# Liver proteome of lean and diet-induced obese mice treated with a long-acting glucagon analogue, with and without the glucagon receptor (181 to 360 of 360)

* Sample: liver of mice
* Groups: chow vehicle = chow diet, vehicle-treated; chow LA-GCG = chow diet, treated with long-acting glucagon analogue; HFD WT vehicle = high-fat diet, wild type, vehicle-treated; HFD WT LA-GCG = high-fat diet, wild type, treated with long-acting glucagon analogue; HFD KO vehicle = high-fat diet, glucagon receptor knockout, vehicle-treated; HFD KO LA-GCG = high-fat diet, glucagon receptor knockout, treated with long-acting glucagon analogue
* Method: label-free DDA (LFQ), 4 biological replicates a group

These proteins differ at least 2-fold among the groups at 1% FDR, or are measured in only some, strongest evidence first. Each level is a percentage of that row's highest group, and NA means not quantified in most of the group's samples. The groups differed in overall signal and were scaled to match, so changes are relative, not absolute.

| symbol | name | chow vehicle | chow LA-GCG | HFD WT vehicle | HFD WT LA-GCG | HFD KO vehicle | HFD KO LA-GCG |
| --- | --- | --- | --- | --- | --- | --- | --- |
| Cbs | Cystathionine beta-synthase | 38 | 98 | 46 | 100 | 32 | 33 |
| Mrps7 | Small ribosomal subunit protein uS7m | 49 | 100 | 47 | 46 | 42 | 55 |
| Bhmt | Betaine--homocysteine S-methyltransferase 1 | 100 | 57 | 69 | 38 | 64 | 83 |
| Serpina1d | Alpha-1-antitrypsin 1-4 | 54 | 100 | 61 | 93 | 47 | 46 |
| Cdo1 | Cysteine dioxygenase type 1 | 81 | NA | 91 | 37 | 94 | 100 |
| Cox20 | Cytochrome c oxidase assembly protein COX20, mitochondrial | 43 | 85 | 56 | 100 | 56 | 50 |
| Clpp | ATP-dependent Clp protease proteolytic subunit, mitochondrial | 83 | 100 | 58 | 71 | 50 | 50 |
| Nceh1 | Neutral cholesterol ester hydrolase 1 | 37 | 22 | 57 | 53 | 100 | 79 |
| Ctsl | Procathepsin L | 43 | 82 | 50 | 100 | 36 | 27 |
| Pts | 6-pyruvoyl tetrahydrobiopterin synthase | 66 | 46 | 82 | 51 | 88 | 100 |
| Hsd17b7 | 3-keto-steroid reductase/17-beta-hydroxysteroid dehydrogenase 7 | 64 | 35 | 74 | 44 | 100 | 97 |
| Itga5 | Integrin alpha-5 | 50 | 100 | 56 | 97 | 40 | 43 |
| Dbi | Acyl-CoA-binding protein | 77 | 38 | 60 | 47 | 100 | 74 |
| Ttc36 | Tetratricopeptide repeat protein 36 | 47 | 100 | 42 | 56 | 33 | 30 |
| Lgals1 | Galectin-1 | 32 | 30 | 92 | 61 | 100 | 95 |
| Myo1b | Unconventional myosin-Ib | 58 | 100 | 56 | 68 | 47 | 51 |
| Sc5d | Lathosterol oxidase | 47 | 41 | 52 | 27 | 96 | 100 |
| Hykk | Hydroxylysine kinase | 71 | 46 | 100 | 70 | 89 | 91 |
| Gmppa | Mannose-1-phosphate guanylyltransferase regulatory subunit alpha | 80 | 61 | 83 | 50 | 100 | 95 |
| Mug1 | Murinoglobulin-1 | 79 | 37 | 100 | 44 | 79 | 71 |
| Ido2 | Indoleamine 2,3-dioxygenase 2 | 66 | 44 | 68 | 25 | 84 | 100 |
| Bbox1 | Gamma-butyrobetaine dioxygenase | 74 | 43 | 82 | 39 | 100 | 95 |
| Stbd1 | Starch-binding domain-containing protein 1 | 78 | 44 | 75 | 100 | 89 | 67 |
| Dcakd | Dephospho-CoA kinase domain-containing protein | 42 | 47 | 69 | 100 | 53 | 55 |
| Apoa1 | Apolipoprotein A-I | 84 | 40 | 94 | 59 | 100 | 89 |
| Tpmt | Thiopurine S-methyltransferase | 80 | 45 | 79 | 42 | 95 | 100 |
| Cryz | Quinone oxidoreductase | 65 | 44 | 81 | 56 | 92 | 100 |
| Sbf1 | Myotubularin-related protein 5 | 45 | 100 | 62 | NA | 25 | NA |
| Casp8 | Caspase-8 | 58 | 37 | 75 | 54 | 85 | 100 |
| Soat2 | Sterol O-acyltransferase 2 | 81 | 45 | 85 | 41 | 100 | 89 |
| Idh3a | Isocitrate dehydrogenase [NAD] subunit alpha, mitochondrial | 67 | 100 | 50 | 73 | 47 | 52 |
| Mdh2 | Malate dehydrogenase, mitochondrial | 67 | 100 | 61 | 92 | 49 | 49 |
| Decr2 | Peroxisomal 2,4-dienoyl-CoA reductase [(3E)-enoyl-CoA-producing] | 56 | 43 | 100 | 69 | 85 | 96 |
| Me1 | NADP-dependent malic enzyme | 93 | 43 | 55 | 45 | 81 | 100 |
| Myo6 | Unconventional myosin-VI | 62 | 46 | 72 | 53 | 96 | 100 |
| Adss2 | Adenylosuccinate synthetase isozyme 2 | 31 | 46 | 82 | 75 | 81 | 100 |
| Tpp2 | Tripeptidyl-peptidase 2 | 85 | 49 | 73 | 44 | 95 | 100 |
| Tmem120a | Transmembrane protein 120A | 37 | 73 | 75 | 100 | 41 | 50 |
| Hsd3b7 | 3 beta-hydroxysteroid dehydrogenase type 7 | 86 | 45 | 100 | 39 | 97 | 93 |
| Pfkl | ATP-dependent 6-phosphofructokinase, liver type | 62 | 44 | 76 | 50 | 100 | 100 |
| Slc27a2 | Long-chain fatty acid transport protein 2 | 71 | 43 | 100 | 83 | 91 | 97 |
| Hsd17b12 | Very-long-chain 3-oxoacyl-CoA reductase | 70 | 45 | 100 | 70 | 97 | 86 |
| Hbs1l | HBS1-like protein | 49 | 100 | 45 | 64 | 46 | 46 |
| Mttp | Microsomal triglyceride transfer protein large subunit | 73 | 47 | 87 | 70 | 100 | 90 |
| Bdh1 | D-beta-hydroxybutyrate dehydrogenase, mitochondrial | 56 | 40 | 100 | 95 | 72 | 82 |
| Idh3g | Isocitrate dehydrogenase [NAD] subunit gamma 1, mitochondrial | 76 | 100 | 49 | 96 | 52 | 47 |
| Gstk1 | Glutathione S-transferase kappa 1 | 42 | 71 | 47 | 100 | 37 | 41 |
| Tspan9 | Tetraspanin-9 | 44 | 100 | 39 | 84 | NA | NA |
| Gstt1 | Glutathione S-transferase theta-1 | 85 | 47 | 84 | 42 | 75 | 100 |
| Ctsf | Cathepsin F | 76 | 100 | 31 | 30 | 38 | 35 |
| Cbr1 | Carbonyl reductase [NADPH] 1 | 41 | 100 | 35 | 67 | 40 | 40 |
| Pygl | Glycogen phosphorylase, liver form | 100 | 49 | 75 | 37 | 86 | 87 |
| Dhcr7 | 7-dehydrocholesterol reductase | 98 | 61 | 40 | 27 | 79 | 100 |
| Hgd | Homogentisate 1,2-dioxygenase | 49 | 100 | 50 | 93 | 32 | 33 |
| Slc33a1 | Acetyl-coenzyme A transporter 1 | 62 | 36 | 100 | 53 | 94 | 90 |
| Gmppb | Mannose-1-phosphate guanylyltransferase catalytic subunit beta | 83 | 52 | 85 | 49 | 100 | 80 |
| Abhd16a | Phosphatidylserine lipase ABHD16A | 55 | 40 | 85 | 45 | 90 | 100 |
| Saa1 | Serum amyloid A-1 protein | 100 | 46 | 17 | NA | NA | NA |
| Stard5 | StAR-related lipid transfer protein 5 | 74 | 59 | 85 | 48 | 100 | 85 |
| Mcee | Methylmalonyl-CoA epimerase, mitochondrial | 66 | 100 | 48 | 62 | 45 | 46 |
| Etfrf1 | Electron transfer flavoprotein regulatory factor 1 | 53 | 100 | 48 | 75 | 31 | 39 |
| Nat8f1 | N-acetyltransferase 8F1 | 100 | 60 | 68 | 34 | 82 | 88 |
| Lyrm4 | LYR motif-containing protein 4 | 79 | 100 | 60 | 83 | 43 | 61 |
| Agt | Angiotensinogen | 50 | 98 | 59 | 100 | 43 | 38 |
| Hpx | Hemopexin | 65 | 81 | 53 | 100 | 42 | 40 |
| Slc29a1 | Equilibrative nucleoside transporter 1 | 76 | 100 | 48 | 66 | 40 | 38 |
| Gatd3 | Glutamine amidotransferase-like class 1 domain-containing protein 3, mitochondrial | 76 | 100 | 63 | 80 | 53 | 49 |
| Cyp2j5 | Cytochrome P450 2J5 | 100 | 49 | 88 | 34 | 74 | 81 |
| Mrpl15 | Large ribosomal subunit protein uL15m | 56 | 100 | 52 | 48 | 41 | 49 |
| Hsd17b11 | Estradiol 17-beta-dehydrogenase 11 | 73 | 36 | 100 | 37 | 89 | 74 |
| Vamp8 | Vesicle-associated membrane protein 8 | 89 | 100 | 42 | 67 | 44 | NA |
| Ptges2 | Prostaglandin E synthase 2 | 100 | 89 | 76 | 75 | 50 | 68 |
| Impa1 | Inositol monophosphatase 1 | 67 | 49 | 83 | 51 | 100 | 89 |
| Manf | Mesencephalic astrocyte-derived neurotrophic factor | 70 | 48 | 100 | 53 | 87 | 96 |
| Paics | Bifunctional phosphoribosylaminoimidazole carboxylase/phosphoribosylaminoimidazole succinocarboxamide synthetase | 57 | 98 | 56 | 100 | 49 | 50 |
| Mvp | Major vault protein | 67 | 45 | 67 | 43 | 100 | 82 |
| Sfxn2 | Sideroflexin-2 | 82 | 100 | 73 | 81 | 55 | 47 |
| Gpt2 | Alanine aminotransferase 2 | 42 | 88 | 60 | 100 | 54 | 62 |
| Alad | Delta-aminolevulinic acid dehydratase | 94 | 51 | 92 | 50 | 97 | 100 |
| Itih4 | Inter alpha-trypsin inhibitor, heavy chain 4 | 78 | 100 | 53 | 89 | 44 | 41 |
| Serpina1b | Alpha-1-antitrypsin 1-2 | 45 | 82 | 65 | 100 | 54 | 52 |
| Sec23b | Protein transport protein Sec23B | 90 | 61 | 82 | 49 | 100 | 95 |
| Pgrmc2 | Membrane-associated progesterone receptor component 2 | 75 | 50 | 95 | 67 | 100 | 98 |
| Fkbp5 | Peptidyl-prolyl cis-trans isomerase FKBP5 | 100 | 98 | 66 | 35 | 81 | 66 |
| Rbpms2 | RNA-binding protein with multiple splicing 2 | 67 | 57 | 87 | 43 | 81 | 100 |
| Abat | 4-aminobutyrate aminotransferase, mitochondrial | 60 | 100 | 53 | 66 | 38 | 44 |
| Mtif2 | Translation initiation factor IF-2, mitochondrial | 64 | 100 | 60 | 81 | 43 | 56 |
| Ahsg | Alpha-2-HS-glycoprotein | 59 | 85 | 69 | 100 | 44 | 41 |
| C8a | Complement component C8 alpha chain | 100 | 33 | 70 | 54 | 55 | 60 |
| C8g | Complement component C8 gamma chain | 98 | 43 | 100 | 66 | 87 | 80 |
| Serpina1a/Serpina1c | Alpha-1-antitrypsin 1-1 | 57 | 90 | 59 | 100 | 58 | 47 |
| Lss | Lanosterol synthase | 41 | 40 | 72 | 36 | 100 | 95 |
| Adh5 | Alcohol dehydrogenase class-3 | 89 | 58 | 83 | 49 | 84 | 100 |
| Nudt19 | Acyl-coenzyme A diphosphatase NUDT19 | 48 | 96 | 55 | 100 | 45 | 47 |
| Cyp2d9 | Cytochrome P450 2D9 | 88 | 34 | 86 | 57 | 100 | 99 |
| Dhrs7 | Dehydrogenase/reductase SDR family member 7 | 51 | 35 | 81 | 47 | 100 | 70 |
| Nipsnap2 | Protein NipSnap homolog 2 | 40 | 100 | 47 | 66 | 44 | 51 |
| Tmem254 | Transmembrane protein 254 | 39 | NA | 93 | 54 | 82 | 100 |
| Gpd1 | Glycerol-3-phosphate dehydrogenase [NAD(+)], cytoplasmic | 60 | 45 | 81 | 57 | 100 | 92 |
| Entpd5 | Ectonucleoside triphosphate diphosphohydrolase 5 | 61 | 39 | 79 | 56 | 100 | 80 |
| Dhrs1 | Dehydrogenase/reductase SDR family member 1 | 62 | 47 | 100 | 55 | 69 | 68 |
| Hsd17b4 | Peroxisomal multifunctional enzyme type 2 | 50 | 45 | 82 | 100 | 81 | 72 |
| Mrps6 | Small ribosomal subunit protein bS6m | 49 | 100 | 54 | 55 | 43 | 43 |
| Mrps26 | Small ribosomal subunit protein mS26 | 56 | 100 | 43 | 36 | 52 | 40 |
| Mrpl43 | Large ribosomal subunit protein mL43 | 39 | 100 | 44 | 45 | 40 | 53 |
| Yars2 | Tyrosine--tRNA ligase, mitochondrial | 56 | 100 | 53 | 81 | 60 | 49 |
| Eppk1 | Epiplakin | 98 | 63 | 79 | 38 | 100 | 71 |
| Nat2 | Arylamine N-acetyltransferase 2 | 80 | 56 | 75 | 48 | 100 | 92 |
| Timm29 | Mitochondrial import inner membrane translocase subunit Tim29 | 71 | 100 | 61 | 85 | 45 | 62 |
| Alg2 | Alpha-1,3/1,6-mannosyltransferase ALG2 | 50 | 43 | 53 | 46 | 100 | 54 |
| Sult1d1 | Sulfotransferase 1 family member D1 | 97 | 100 | 52 | 63 | 46 | 52 |
| Baiap2l1 | BAR/IMD domain-containing adapter protein 2-like 1 | 39 | 73 | 48 | 100 | 48 | 35 |
| Lgals9 | Galectin-9 | 93 | 100 | 45 | 84 | 56 | 55 |
| Enpp1 | Ectonucleotide pyrophosphatase/phosphodiesterase family member 1 | 46 | 98 | 65 | 100 | 49 | 62 |
| Ca5a | Carbonic anhydrase 5A, mitochondrial | 84 | 100 | 59 | 76 | 45 | 48 |
| Gcat | 2-amino-3-ketobutyrate coenzyme A ligase, mitochondrial | 92 | 100 | 76 | 62 | 39 | 54 |
| Galt | Galactose-1-phosphate uridylyltransferase | 100 | 66 | 77 | 46 | 78 | 98 |
| Ero1b | ERO1-like protein beta | 69 | 44 | 72 | 44 | 100 | 92 |
| Capn1 | Calpain-1 catalytic subunit | 59 | 47 | 75 | 67 | 100 | 96 |
| Aox1 | Aldehyde oxidase 1 | 76 | 45 | 78 | 52 | 100 | 91 |
| Gne | Bifunctional UDP-N-acetylglucosamine 2-epimerase/N-acetylmannosamine kinase | 100 | 70 | 76 | 46 | 88 | 90 |
| Sdhd | Succinate dehydrogenase [ubiquinone] cytochrome b small subunit, mitochondrial | 71 | 100 | 41 | 65 | 49 | 46 |
| Mrpl11 | Large ribosomal subunit protein uL11m | 66 | 100 | 44 | 73 | 52 | 48 |
| Fdx1 | Adrenodoxin, mitochondrial | 100 | 52 | 82 | 46 | 66 | 69 |
| Aldh1l1 | Cytosolic 10-formyltetrahydrofolate dehydrogenase | 95 | 100 | 61 | 45 | 53 | 69 |
| Hao1 | 2-Hydroxyacid oxidase 1 | 83 | 54 | 77 | 37 | 83 | 100 |
| Qki | KH domain-containing RNA-binding protein QKI | 40 | 58 | 44 | 100 | 48 | 48 |
| Gstp1/Gstp2 | Glutathione S-transferase P 1 | 62 | 100 | 57 | 83 | 39 | 47 |
| Pgd | 6-phosphogluconate dehydrogenase, decarboxylating | 68 | 49 | 66 | 64 | 95 | 100 |
| Aqp9 | Aquaporin-9 | 53 | 100 | 55 | 76 | 40 | 38 |
| Bri3bp | BRI3-binding protein | 66 | 47 | 88 | 82 | 100 | 84 |
| Gnpda1 | Glucosamine-6-phosphate deaminase 1 | 45 | 65 | 66 | 100 | 56 | 43 |
| Tmem135 | Transmembrane protein 135 | 40 | 46 | 72 | 93 | 71 | 100 |
| Hsdl2 | Hydroxysteroid dehydrogenase-like protein 2 | 48 | 59 | 64 | 100 | 61 | 54 |
| Gm4952 | Glycine N-acyltransferase-like protein | 90 | 44 | 93 | 60 | 89 | 100 |
| Cask | Peripheral plasma membrane protein CASK | 50 | 99 | 59 | 100 | 42 | 44 |
| Ywhah | 14-3-3 protein eta | 53 | 42 | 75 | 62 | 100 | 71 |
| Farp2 | FERM, ARHGEF and pleckstrin domain-containing protein 2 | 66 | 100 | 49 | 88 | 67 | 53 |
| Chp1 | Calcineurin B homologous protein 1 | 43 | 68 | 51 | 100 | 47 | 45 |
| Surf1 | Surfeit locus protein 1 | 83 | 100 | 73 | 66 | 51 | 48 |
| Gstm2 | Glutathione S-transferase Mu 2 | 100 | 68 | 63 | 57 | 46 | 50 |
| Khk | Ketohexokinase | 96 | 59 | 81 | 49 | 95 | 100 |
| Gstm5 | Glutathione S-transferase Mu 5 | 68 | NA | 60 | 50 | 66 | 100 |
| Fbxo22 | F-box only protein 22 | 51 | 44 | 56 | 54 | 100 | 66 |
| Ccs | Copper chaperone for superoxide dismutase | 89 | 65 | 82 | 48 | 100 | 96 |
| Lipa | Lysosomal acid lipase/cholesteryl ester hydrolase | 100 | 74 | 57 | 43 | 62 | 66 |
| Mrpl23 | Large ribosomal subunit protein uL23m | 61 | 100 | 51 | 65 | 49 | 45 |
| Mrps28 | Small ribosomal subunit protein bS1m | 62 | 100 | 54 | 66 | 48 | 52 |
| Man2b1 | Lysosomal alpha-mannosidase | 84 | 66 | 69 | 47 | 100 | 98 |
| Rhot1 | Mitochondrial Rho GTPase 1 | 85 | 72 | 65 | 100 | 47 | 67 |
| Dmd | Dystrophin | 56 | 100 | 50 | 92 | 52 | 49 |
| Hsd17b13 | 17-beta-hydroxysteroid dehydrogenase 13 | 53 | 46 | 100 | 81 | 95 | 88 |
| Ivd | Isovaleryl-CoA dehydrogenase, mitochondrial | 72 | 100 | 66 | 79 | 45 | 48 |
| Mrpl41 | Large ribosomal subunit protein mL41 | 73 | 100 | 65 | 47 | 57 | 56 |
| Ggct | Gamma-glutamylcyclotransferase | 66 | NA | 73 | 47 | 100 | 98 |
| Endog | Endonuclease G, mitochondrial | 100 | 69 | 70 | 47 | 55 | 58 |
| Ciapin1 | Anamorsin | 48 | 53 | 64 | 82 | 100 | 89 |
| Mrpl50 | Large ribosomal subunit protein mL50 | 60 | 100 | 60 | 49 | 58 | 55 |
| Abcb4 | Phosphatidylcholine translocator ABCB4 | 64 | 49 | 76 | 100 | 71 | 68 |
| Ighg1 | Ig gamma-1 chain C region secreted form | 83 | 100 | 79 | 91 | 48 | 53 |
| Palmd | Palmdelphin | 50 | NA | 65 | NA | 100 | 51 |
| Copg2 | Coatomer subunit gamma-2 | 89 | 49 | 96 | 73 | 100 | 99 |
| Dcaf8 | DDB1- and CUL4-associated factor 8 | 68 | 63 | 73 | 49 | 76 | 100 |
| S100a11 | Protein S100-A11 | NA | NA | 23 | 42 | 100 | 35 |
| Them4 | Acyl-coenzyme A thioesterase THEM4 | 57 | 100 | 55 | 98 | NA | NA |
| Thrsp | Thyroid hormone-inducible hepatic protein | 58 | NA | 55 | NA | 63 | 100 |
| Cr1l | Complement component receptor 1-like protein | 48 | 41 | 100 | 51 | NA | NA |
| Psph | Phosphoserine phosphatase | NA | 47 | 61 | NA | 77 | 100 |
| Slc38a2 | Sodium-coupled neutral amino acid symporter 2 | NA | 100 | NA | 62 | NA | NA |
| Lifr | Leukemia inhibitory factor receptor | 69 | 77 | NA | 100 | NA | NA |
| Tpk1 | Thiamine pyrophosphokinase 1 | 64 | NA | 80 | NA | 86 | 100 |
| Cep350 | Centrosome-associated protein 350 | NA | NA | 100 | 65 | 78 | NA |
| Banf1 | Barrier-to-autointegration factor | 79 | NA | 63 | 100 | 77 | NA |
| Zc3h11a | Zinc finger CCCH domain-containing protein 11A | 74 | 100 | NA | 74 | 76 | NA |
| Eif3k | Eukaryotic translation initiation factor 3 subunit K | NA | NA | 85 | 78 | 89 | 100 |
| Elovl2 | Very long chain fatty acid elongase 2 | NA | NA | 93 | 86 | 79 | 100 |
| Nup50 | Nuclear pore complex protein Nup50 | 100 | NA | 90 | NA | 83 | 88 |
| Cyp2d11 | Cytochrome P450 2D11 | NA | NA | 100 | 87 | 98 | NA |
| Tstd3 | Thiosulfate sulfurtransferase/rhodanese-like domain-containing protein 3 | NA | 100 | NA | NA | NA | NA |
| Slc38a4 | Sodium-coupled neutral amino acid transporter 4 | NA | 100 | NA | NA | NA | NA |